== Negative-mode metabolite time course in Saccharomyces cerevisiae sam1 sam2 double mutants after S-adenosylmethionine withdrawal ==

Budding yeast cells lacking both S-adenosylmethionine synthetases (SAM1 and SAM2) depend on SAM supplied in the medium. Double-mutant CEN.PK cells grown with SAM were washed and moved to synthetic defined medium without it, and polar metabolites were sampled at 0, 2, 4, 6 and 15 h. SAM is needed both for methylation and for making lipoate, the cofactor of the mitochondrial pyruvate and alpha-ketoglutarate dehydrogenase complexes that feed and run the TCA cycle.

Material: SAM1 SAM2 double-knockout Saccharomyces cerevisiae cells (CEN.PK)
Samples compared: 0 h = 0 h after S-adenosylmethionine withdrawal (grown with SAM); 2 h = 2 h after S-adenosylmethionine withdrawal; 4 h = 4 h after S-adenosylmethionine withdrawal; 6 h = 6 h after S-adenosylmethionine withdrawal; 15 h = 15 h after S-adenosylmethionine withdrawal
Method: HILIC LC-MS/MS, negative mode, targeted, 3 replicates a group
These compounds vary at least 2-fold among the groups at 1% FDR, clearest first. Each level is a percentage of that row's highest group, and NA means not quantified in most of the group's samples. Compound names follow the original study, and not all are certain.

Carbamoyl phosphate: 0 h = 2, 2 h = 6, 4 h = 40, 6 h = 97, 15 h = 100; Trehalose: 0 h = 2, 2 h = 11, 4 h = 45, 6 h = 81, 15 h = 100; Uracil: 0 h = 5, 2 h = 5, 4 h = 56, 6 h = 100, 15 h = 46; Uridine: 0 h = 2, 2 h = 4, 4 h = 57, 6 h = 100, 15 h = 40; Inosine: 0 h = 100, 2 h = 6, 4 h = 26, 6 h = 51, 15 h = 38; Hypoxanthine: 0 h = 100, 2 h = 5, 4 h = 29, 6 h = 60, 15 h = 44; cis-Aconitic acid: 0 h = 8, 2 h = 10, 4 h = 40, 6 h = 82, 15 h = 100; Malic acid: 0 h = 7, 2 h = 11, 4 h = 44, 6 h = 100, 15 h = 27; Fumaric acid: 0 h = 6, 2 h = 11, 4 h = 44, 6 h = 100, 15 h = 29; 2-Oxoisovaleric acid: 0 h = 7, 2 h = 10, 4 h = 44, 6 h = 100, 15 h = 28; Deoxyribose 1-phosphate: 0 h = 17, 2 h = 9, 4 h = 45, 6 h = 100, 15 h = 61; Xanthosine: 0 h = 33, 2 h = 13, 4 h = 83, 6 h = 100, 15 h = 24; Orotic acid: 0 h = 100, 2 h = 35, 4 h = 14, 6 h = 12, 15 h = 8; S-Adenosylhomocysteine: 0 h = 100, 2 h = 19, 4 h = 49, 6 h = 70, 15 h = 15; Xanthine: 0 h = 14, 2 h = 6, 4 h = 78, 6 h = 100, 15 h = 66; Shikimate 3-phosphate: 0 h = 39, 2 h = 100, 4 h = 5, 6 h = 84, 15 h = 28; Aminoadipic acid: 0 h = 20, 2 h = 36, 4 h = 90, 6 h = 100, 15 h = 18; Kynurenic acid: 0 h = 18, 2 h = 22, 4 h = 73, 6 h = 100, 15 h = 38; UDP-glucose: 0 h = 24, 2 h = 35, 4 h = 62, 6 h = 92, 15 h = 100.
NADPH: 0 h = 34, 2 h = 84, 4 h = 100, 6 h = 94, 15 h = 8; Glucaric acid: 0 h = 29, 2 h = 15, 4 h = 45, 6 h = 100, 15 h = 100; dGDP: 0 h = 14, 2 h = 20, 4 h = 54, 6 h = 100, 15 h = 67; N-Acetylalanine: 0 h = 28, 2 h = 14, 4 h = 78, 6 h = 70, 15 h = 100; Carbamoylaspartic acid: 0 h = 90, 2 h = 100, 4 h = 43, 6 h = 30, 15 h = 14; Pantothenic acid: 0 h = 24, 2 h = 54, 4 h = 100, 6 h = 85, 15 h = 28; dGTP: 0 h = 19, 2 h = 36, 4 h = 42, 6 h = 100, 15 h = 60; IDP: 0 h = 12, 2 h = 15, 4 h = 40, 6 h = 100, 15 h = 71; Allantoic acid: 0 h = 26, 2 h = 33, 4 h = 78, 6 h = 100, 15 h = 34; ATP: 0 h = 21, 2 h = 37, 4 h = 46, 6 h = 100, 15 h = 66; Phenyllactic acid: 0 h = 20, 2 h = 24, 4 h = 79, 6 h = 100, 15 h = 77; Glutathione: 0 h = 75, 2 h = 26, 4 h = 52, 6 h = 100, 15 h = 30; UTP: 0 h = 10, 2 h = 41, 4 h = 31, 6 h = 100, 15 h = 32; Quinolinic acid: 0 h = 28, 2 h = 40, 4 h = 66, 6 h = 100, 15 h = 45; Indole-3-carboxylic acid: 0 h = 27, 2 h = 15, 4 h = 58, 6 h = 100, 15 h = 68; Adenosine 5'-phosphosulfate: 0 h = 16, 2 h = 57, 4 h = 53, 6 h = 41, 15 h = 100; Pyroglutamic acid: 0 h = 52, 2 h = 19, 4 h = 100, 6 h = 71, 15 h = 92; UDP: 0 h = 28, 2 h = 40, 4 h = 67, 6 h = 99, 15 h = 100; NADP+: 0 h = 30, 2 h = 55, 4 h = 66, 6 h = 100, 15 h = 41.
N-Acetylglucosamine 1-phosphate: 0 h = 57, 2 h = 30, 4 h = 60, 6 h = 82, 15 h = 100; 2-Isopropylmalic acid: 0 h = 100, 2 h = 31, 4 h = 30, 6 h = 64, 15 h = 32; Cholesterol sulfate: 0 h = 41, 2 h = 23, 4 h = 61, 6 h = 37, 15 h = 100; Thymidine: 0 h = 100, 2 h = 88, 4 h = 49, 6 h = 46, 15 h = 24; Phosphoenolpyruvic acid: 0 h = 27, 2 h = 53, 4 h = 80, 6 h = 100, 15 h = 26; Guanidoacetic acid: 0 h = 32, 2 h = 24, 4 h = 74, 6 h = 100, 15 h = 30; Glycerol 3-phosphate: 0 h = 100, 2 h = 54, 4 h = 49, 6 h = 30, 15 h = 27; Glyceraldehyde 3-phosphate: 0 h = 100, 2 h = 89, 4 h = 85, 6 h = 83, 15 h = 37; Lactic acid: 0 h = 64, 2 h = 34, 4 h = 60, 6 h = 40, 15 h = 100; Dihydroxyacetone phosphate: 0 h = 100, 2 h = 81, 4 h = 87, 6 h = 91, 15 h = 42.

Carbamoyl phosphate, a precursor of arginine and pyrimidines, climbs steadily after withdrawal, as do trehalose and cis-aconitate. Malate, fumarate and 2-oxoisovalerate peak at 6 h. Orotic acid, S-adenosylhomocysteine, inosine and hypoxanthine are highest while SAM is still present.